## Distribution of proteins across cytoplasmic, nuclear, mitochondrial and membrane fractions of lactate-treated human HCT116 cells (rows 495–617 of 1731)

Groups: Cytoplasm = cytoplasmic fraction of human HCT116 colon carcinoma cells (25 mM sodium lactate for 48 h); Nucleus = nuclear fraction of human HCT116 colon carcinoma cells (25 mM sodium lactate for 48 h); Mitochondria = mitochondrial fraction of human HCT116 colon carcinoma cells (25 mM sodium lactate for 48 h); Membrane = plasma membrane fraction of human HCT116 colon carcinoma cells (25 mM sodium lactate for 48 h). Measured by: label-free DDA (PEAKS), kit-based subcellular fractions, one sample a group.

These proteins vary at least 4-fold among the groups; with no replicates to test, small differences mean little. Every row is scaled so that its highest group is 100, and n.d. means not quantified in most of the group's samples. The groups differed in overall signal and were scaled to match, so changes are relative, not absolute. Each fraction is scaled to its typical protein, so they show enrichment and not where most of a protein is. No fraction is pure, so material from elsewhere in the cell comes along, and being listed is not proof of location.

SF3A2, Splicing factor 3A subunit 2 [Q15428]	Cytoplasm = 5, Nucleus = 100, Mitochondria = 17, Membrane = <1
MKI67, Proliferation marker protein Ki-67 [P46013]	Cytoplasm = 5, Nucleus = 100, Mitochondria = 28, Membrane = 9
EEF1D, Elongation factor 1-delta [P29692]	Cytoplasm = 100, Nucleus = 27, Mitochondria = 19, Membrane = 52
PDHB, Pyruvate dehydrogenase E1 component subunit beta, mitochondrial [P11177]	Cytoplasm = 18, Nucleus = 7, Mitochondria = 100, Membrane = 11
NME1, Nucleoside diphosphate kinase A [P15531]	Cytoplasm = 96, Nucleus = <1, Mitochondria = 100, Membrane = 32
ZFR, Zinc finger RNA-binding protein [Q96KR1]	Cytoplasm = 4, Nucleus = 100, Mitochondria = <1, Membrane = 1
NUP133, Nuclear pore complex protein Nup133 [Q8WUM0]	Cytoplasm = 6, Nucleus = 100, Mitochondria = 4, Membrane = <1
DYNC1H1, Cytoplasmic dynein 1 heavy chain 1 [Q14204]	Cytoplasm = 43, Nucleus = 21, Mitochondria = 100, Membrane = 76
SART1, U4/U6.U5 tri-snRNP-associated protein 1 [O43290]	Cytoplasm = 7, Nucleus = 100, Mitochondria = <1, Membrane = 2
RRP1, Ribosomal RNA processing protein 1 homolog A [P56182]	Cytoplasm = 1, Nucleus = 100, Mitochondria = n.d., Membrane = <1
NME2, Nucleoside diphosphate kinase B [P22392]	Cytoplasm = 100, Nucleus = 4, Mitochondria = 76, Membrane = 44
COX15, Heme A synthase COX15 [Q7KZN9]	Cytoplasm = n.d., Nucleus = 13, Mitochondria = 100, Membrane = 5
MPP7, MAGUK p55 subfamily member 7 [Q5T2T1]	Cytoplasm = 4, Nucleus = 14, Mitochondria = 7, Membrane = 100
TRAP1, Heat shock protein 75 kDa, mitochondrial [Q12931]	Cytoplasm = 46, Nucleus = 8, Mitochondria = 100, Membrane = 74
RAB14, Ras-related protein Rab-14 [P61106]	Cytoplasm = 10, Nucleus = n.d., Mitochondria = 100, Membrane = 39
EIF3A, Eukaryotic translation initiation factor 3 subunit A [Q14152]	Cytoplasm = 100, Nucleus = 5, Mitochondria = 43, Membrane = 36
SYMPK, Symplekin [Q92797]	Cytoplasm = 3, Nucleus = 100, Mitochondria = <1, Membrane = 1
CCAR2, Cell cycle and apoptosis regulator protein 2 [Q8N163]	Cytoplasm = 100, Nucleus = 54, Mitochondria = 12, Membrane = 9
VRK1, Serine/threonine-protein kinase VRK1 [Q99986]	Cytoplasm = n.d., Nucleus = 100, Mitochondria = <1, Membrane = <1
KRR1, KRR1 small subunit processome component homolog [Q13601]	Cytoplasm = 4, Nucleus = 100, Mitochondria = 1, Membrane = <1
MRPL39, Large ribosomal subunit protein mL39 [Q9NYK5]	Cytoplasm = 1, Nucleus = <1, Mitochondria = 100, Membrane = 5
SOD1, Superoxide dismutase [Cu-Zn] [P00441]	Cytoplasm = 20, Nucleus = 3, Mitochondria = <1, Membrane = 100
NOL11, Nucleolar protein 11 [Q9H8H0]	Cytoplasm = n.d., Nucleus = 100, Mitochondria = n.d., Membrane = <1
ST14, Suppressor of tumorigenicity 14 protein [Q9Y5Y6]	Cytoplasm = <1, Nucleus = 5, Mitochondria = 8, Membrane = 100
ALDH18A1, Delta-1-pyrroline-5-carboxylate synthase [P54886]	Cytoplasm = 37, Nucleus = 100, Mitochondria = 41, Membrane = 18
ATIC, Bifunctional purine biosynthesis protein ATIC [P31939]	Cytoplasm = 100, Nucleus = <1, Mitochondria = 15, Membrane = 26
ACSL3, Fatty acid CoA ligase Acsl3 [O95573]	Cytoplasm = 1, Nucleus = 59, Mitochondria = 100, Membrane = 46
GTF2I, General transcription factor II-I [P78347]	Cytoplasm = 38, Nucleus = 100, Mitochondria = 8, Membrane = 21
GRN, Progranulin [P28799]	Cytoplasm = 2, Nucleus = <1, Mitochondria = 36, Membrane = 100
EGFR, Epidermal growth factor receptor [P00533]	Cytoplasm = <1, Nucleus = <1, Mitochondria = 34, Membrane = 100
EIF2S1, Eukaryotic translation initiation factor 2 subunit 1 [P05198]	Cytoplasm = 32, Nucleus = 100, Mitochondria = 12, Membrane = 42
AGPAT5, 1-acyl-sn-glycerol-3-phosphate acyltransferase epsilon [Q9NUQ2]	Cytoplasm = n.d., Nucleus = 7, Mitochondria = 100, Membrane = <1
TP53BP1, TP53-binding protein 1 [Q12888]	Cytoplasm = 5, Nucleus = 100, Mitochondria = <1, Membrane = n.d.
PDHA1, Pyruvate dehydrogenase E1 component subunit alpha, somatic form, mitochondrial [P08559]	Cytoplasm = 27, Nucleus = 8, Mitochondria = 100, Membrane = 10
EWSR1, RNA-binding protein EWS [Q01844]	Cytoplasm = 26, Nucleus = 100, Mitochondria = 24, Membrane = 51
RPS19, Small ribosomal subunit protein eS19 [P39019]	Cytoplasm = 100, Nucleus = 62, Mitochondria = 23, Membrane = 37
IGF2BP2, Insulin-like growth factor 2 mRNA-binding protein 2 [Q9Y6M1]	Cytoplasm = 10, Nucleus = 100, Mitochondria = 9, Membrane = 21
SUN2, SUN domain-containing protein 2 [Q9UH99]	Cytoplasm = n.d., Nucleus = 100, Mitochondria = 1, Membrane = <1
NOC4L, Nucleolar complex protein 4 homolog [Q9BVI4]	Cytoplasm = 2, Nucleus = 100, Mitochondria = <1, Membrane = n.d.
MRPL1, Large ribosomal subunit protein uL1m [Q9BYD6]	Cytoplasm = 3, Nucleus = 22, Mitochondria = 100, Membrane = 4
TXN, Thioredoxin [P10599]	Cytoplasm = 100, Nucleus = 1, Mitochondria = 40, Membrane = 57
GPC1, Glypican-1 [P35052]	Cytoplasm = n.d., Nucleus = 14, Mitochondria = 100, Membrane = 12
HSPH1, Heat shock protein 105 kDa [Q92598]	Cytoplasm = 100, Nucleus = <1, Mitochondria = 6, Membrane = 17
MRPL46, Large ribosomal subunit protein mL46 [Q9H2W6]	Cytoplasm = 3, Nucleus = 1, Mitochondria = 100, Membrane = 2
NIP7, 60S ribosome subunit biogenesis protein NIP7 homolog [Q9Y221]	Cytoplasm = 2, Nucleus = 100, Mitochondria = n.d., Membrane = 1
TLN1, Talin-1 [Q9Y490]	Cytoplasm = 56, Nucleus = 3, Mitochondria = 10, Membrane = 100
NUP160, Nuclear pore complex protein Nup160 [Q12769]	Cytoplasm = 2, Nucleus = 100, Mitochondria = 3, Membrane = <1
SDCBP, Syntenin-1 [O00560]	Cytoplasm = 4, Nucleus = 13, Mitochondria = 100, Membrane = 72
API5, Apoptosis inhibitor 5 [Q9BZZ5]	Cytoplasm = 14, Nucleus = 100, Mitochondria = 10, Membrane = 15
IPO5, Importin-5 [O00410]	Cytoplasm = 53, Nucleus = 2, Mitochondria = 100, Membrane = 66
HKDC1, Hexokinase HKDC1 [Q2TB90]	Cytoplasm = n.d., Nucleus = <1, Mitochondria = 100, Membrane = n.d.
SMCHD1, Structural maintenance of chromosomes flexible hinge domain-containing protein 1 [A6NHR9]	Cytoplasm = 3, Nucleus = 100, Mitochondria = <1, Membrane = 1
HNRNPH2, Heterogeneous nuclear ribonucleoprotein H2 [P55795]	Cytoplasm = 10, Nucleus = 100, Mitochondria = 4, Membrane = 4
PSPC1, Paraspeckle component 1 [Q8WXF1]	Cytoplasm = 17, Nucleus = 100, Mitochondria = 3, Membrane = 19
KTN1, Kinectin [Q86UP2]	Cytoplasm = 2, Nucleus = 21, Mitochondria = 100, Membrane = 26
MRPL19, Large ribosomal subunit protein bL19m [P49406]	Cytoplasm = 3, Nucleus = <1, Mitochondria = 100, Membrane = 3
CPSF1, Cleavage and polyadenylation specificity factor subunit 1 [Q10570]	Cytoplasm = 1, Nucleus = 100, Mitochondria = <1, Membrane = n.d.
ARMCX3, Armadillo repeat-containing X-linked protein 3 [Q9UH62]	Cytoplasm = n.d., Nucleus = 2, Mitochondria = 100, Membrane = <1
SLC16A1, Monocarboxylate transporter 1 [P53985]	Cytoplasm = n.d., Nucleus = 10, Mitochondria = 14, Membrane = 100
RANBP1, Ran-specific GTPase-activating protein [P43487]	Cytoplasm = 100, Nucleus = <1, Mitochondria = 9, Membrane = 41
SF3B4, Splicing factor 3B subunit 4 [Q15427]	Cytoplasm = 13, Nucleus = 100, Mitochondria = 11, Membrane = 10
RCL1, RNA 3'-terminal phosphate cyclase-like protein [Q9Y2P8]	Cytoplasm = <1, Nucleus = 100, Mitochondria = n.d., Membrane = n.d.
RCN1, Reticulocalbin-1 [Q15293]	Cytoplasm = 62, Nucleus = 1, Mitochondria = 30, Membrane = 100
POGZ, Pogo transposable element with ZNF domain [Q7Z3K3]	Cytoplasm = <1, Nucleus = 100, Mitochondria = n.d., Membrane = n.d.
LUC7L3, Luc7-like protein 3 [O95232]	Cytoplasm = 10, Nucleus = 100, Mitochondria = 4, Membrane = 2
MRPL3, Large ribosomal subunit protein uL3m [P09001]	Cytoplasm = 3, Nucleus = <1, Mitochondria = 100, Membrane = 4
GRSF1, G-rich sequence factor 1 [Q12849]	Cytoplasm = 17, Nucleus = 10, Mitochondria = 100, Membrane = 12
PPAN, Suppressor of SWI4 1 homolog [Q9NQ55]	Cytoplasm = <1, Nucleus = 100, Mitochondria = n.d., Membrane = <1
ANXA4, Annexin A4 [P09525]	Cytoplasm = <1, Nucleus = <1, Mitochondria = n.d., Membrane = 100
FKBP4, Peptidyl-prolyl cis-trans isomerase FKBP4 [Q02790]	Cytoplasm = 100, Nucleus = <1, Mitochondria = 23, Membrane = 32
PPP2R1A, Serine/threonine-protein phosphatase 2A 65 kDa regulatory subunit A alpha isoform [P30153]	Cytoplasm = 81, Nucleus = 25, Mitochondria = 58, Membrane = 100
BDH1, D-beta-hydroxybutyrate dehydrogenase, mitochondrial [Q02338]	Cytoplasm = n.d., Nucleus = n.d., Mitochondria = 100, Membrane = <1
GART, Trifunctional purine biosynthetic protein adenosine-3 [P22102]	Cytoplasm = 100, Nucleus = 5, Mitochondria = 55, Membrane = 42
FUBP1, Far upstream element-binding protein 1 [Q96AE4]	Cytoplasm = 22, Nucleus = 100, Mitochondria = 5, Membrane = 9
F11R, Junctional adhesion molecule A [Q9Y624]	Cytoplasm = <1, Nucleus = n.d., Mitochondria = 32, Membrane = 100
AP2B1, AP-2 complex subunit beta [P63010]	Cytoplasm = 18, Nucleus = 46, Mitochondria = 23, Membrane = 100
THOC2, THO complex subunit 2 [Q8NI27]	Cytoplasm = 1, Nucleus = 100, Mitochondria = <1, Membrane = <1
PGAM1, Phosphoglycerate mutase 1 [P18669]	Cytoplasm = 100, Nucleus = 2, Mitochondria = 46, Membrane = 95
PISD, Phosphatidylserine decarboxylase proenzyme, mitochondrial [Q9UG56]	Cytoplasm = n.d., Nucleus = 4, Mitochondria = 100, Membrane = <1
MRPL44, Large ribosomal subunit protein mL44 [Q9H9J2]	Cytoplasm = 2, Nucleus = 2, Mitochondria = 100, Membrane = 4
LMAN1, Protein ERGIC-53 [P49257]	Cytoplasm = <1, Nucleus = 2, Mitochondria = 100, Membrane = 63
MAVS, Mitochondrial antiviral-signaling protein [Q7Z434]	Cytoplasm = 5, Nucleus = n.d., Mitochondria = 100, Membrane = 7
PPIF, Peptidyl-prolyl cis-trans isomerase F, mitochondrial [P30405]	Cytoplasm = 6, Nucleus = 100, Mitochondria = 10, Membrane = 1
WDR74, WD repeat-containing protein 74 [Q6RFH5]	Cytoplasm = <1, Nucleus = 100, Mitochondria = n.d., Membrane = n.d.
COL18A1, Collagen alpha-1(XVIII) chain [P39060]	Cytoplasm = n.d., Nucleus = 5, Mitochondria = 100, Membrane = 8
SCARB2, Lysosome membrane protein 2 [Q14108]	Cytoplasm = n.d., Nucleus = n.d., Mitochondria = 24, Membrane = 100
DDX46, Probable ATP-dependent RNA helicase DDX46 [Q7L014]	Cytoplasm = 30, Nucleus = 100, Mitochondria = 19, Membrane = 5
PRDX4, Peroxiredoxin-4 [Q13162]	Cytoplasm = 60, Nucleus = 2, Mitochondria = 10, Membrane = 100
MOGS, Mannosyl-oligosaccharide glucosidase [Q13724]	Cytoplasm = n.d., Nucleus = 55, Mitochondria = 100, Membrane = 22
AQR, RNA helicase aquarius [O60306]	Cytoplasm = <1, Nucleus = 100, Mitochondria = n.d., Membrane = n.d.
HMGB3, High mobility group protein B3 [O15347]	Cytoplasm = 3, Nucleus = 100, Mitochondria = 4, Membrane = 5
MDC1, Mediator of DNA damage checkpoint protein 1 [Q14676]	Cytoplasm = 1, Nucleus = 100, Mitochondria = <1, Membrane = 1
GNAI3, Guanine nucleotide-binding protein G(i) subunit alpha-3 [P08754]	Cytoplasm = n.d., Nucleus = 4, Mitochondria = 28, Membrane = 100
PSMD2, 26S proteasome non-ATPase regulatory subunit 2 [Q13200]	Cytoplasm = 100, Nucleus = 5, Mitochondria = 29, Membrane = 28
APOOL, MICOS complex subunit MIC27 [Q6UXV4]	Cytoplasm = n.d., Nucleus = 5, Mitochondria = 100, Membrane = n.d.
LGALS3, Galectin-3 [P17931]	Cytoplasm = 46, Nucleus = 16, Mitochondria = 46, Membrane = 100
DLG1, Disks large homolog 1 [Q12959]	Cytoplasm = 5, Nucleus = 2, Mitochondria = <1, Membrane = 100
VCL, Vinculin [P18206]	Cytoplasm = 100, Nucleus = n.d., Mitochondria = 4, Membrane = 53
YWHAG, 14-3-3 protein gamma [P61981]	Cytoplasm = 53, Nucleus = 4, Mitochondria = 39, Membrane = 100
CAPRIN1, Caprin-1 [Q14444]	Cytoplasm = 65, Nucleus = 14, Mitochondria = 7, Membrane = 100
NCBP1, Nuclear cap-binding protein subunit 1 [Q09161]	Cytoplasm = 8, Nucleus = 100, Mitochondria = n.d., Membrane = 1
ACSL4, Long-chain-fatty-acid--CoA ligase 4 [O60488]	Cytoplasm = 3, Nucleus = 35, Mitochondria = 100, Membrane = 19
S100A11, Protein S100-A11 [P31949]	Cytoplasm = 6, Nucleus = 4, Mitochondria = 9, Membrane = 100
DAZAP1, DAZ-associated protein 1 [Q96EP5]	Cytoplasm = 7, Nucleus = 100, Mitochondria = 2, Membrane = 9
DDX24, ATP-dependent RNA helicase DDX24 [Q9GZR7]	Cytoplasm = 10, Nucleus = 100, Mitochondria = 3, Membrane = 3
EPPK1, Epiplakin [P58107]	Cytoplasm = 36, Nucleus = 100, Mitochondria = 13, Membrane = 6
RHOT1, Mitochondrial Rho GTPase 1 [Q8IXI2]	Cytoplasm = n.d., Nucleus = 1, Mitochondria = 100, Membrane = <1
STT3A, Dolichyl-diphosphooligosaccharide--protein glycosyltransferase subunit STT3A [P46977]	Cytoplasm = n.d., Nucleus = 20, Mitochondria = 100, Membrane = 42
IK, Protein Red [Q13123]	Cytoplasm = 1, Nucleus = 100, Mitochondria = 5, Membrane = <1
YWHAQ, 14-3-3 protein theta [P27348]	Cytoplasm = 97, Nucleus = 5, Mitochondria = 38, Membrane = 100
NHERF1, Na(+)/H(+) exchange regulatory cofactor NHE-RF1 [O14745]	Cytoplasm = 19, Nucleus = n.d., Mitochondria = <1, Membrane = 100
ST13, Hsc70-interacting protein [P50502]	Cytoplasm = 100, Nucleus = <1, Mitochondria = 8, Membrane = 31
NUP107, Nuclear pore complex protein Nup107 [P57740]	Cytoplasm = 3, Nucleus = 100, Mitochondria = 2, Membrane = <1
SFN, 14-3-3 protein sigma [P31947]	Cytoplasm = 100, Nucleus = <1, Mitochondria = 21, Membrane = 78
EPHA2, Ephrin type-A receptor 2 [P29317]	Cytoplasm = <1, Nucleus = 22, Mitochondria = 37, Membrane = 100
BRD2, Bromodomain-containing protein 2 [P25440]	Cytoplasm = 5, Nucleus = 100, Mitochondria = n.d., Membrane = n.d.
MARCHF5, E3 ubiquitin-protein ligase MARCHF5 [Q9NX47]	Cytoplasm = n.d., Nucleus = n.d., Mitochondria = 100, Membrane = 12
SRSF11, Serine/arginine-rich splicing factor 11 [Q05519]	Cytoplasm = 18, Nucleus = 100, Mitochondria = 3, Membrane = 3
CALU, Calumenin [O43852]	Cytoplasm = 39, Nucleus = <1, Mitochondria = 6, Membrane = 100
MFN2, Mitofusin-2 [O95140]	Cytoplasm = n.d., Nucleus = n.d., Mitochondria = 100, Membrane = 1
MRPS30, Large ribosomal subunit protein mL65 [Q9NP92]	Cytoplasm = 4, Nucleus = 1, Mitochondria = 100, Membrane = 3
APMAP, Adipocyte plasma membrane-associated protein [Q9HDC9]	Cytoplasm = n.d., Nucleus = 4, Mitochondria = 100, Membrane = 38
LIMA1, LIM domain and actin-binding protein 1 [Q9UHB6]	Cytoplasm = 14, Nucleus = 48, Mitochondria = 35, Membrane = 100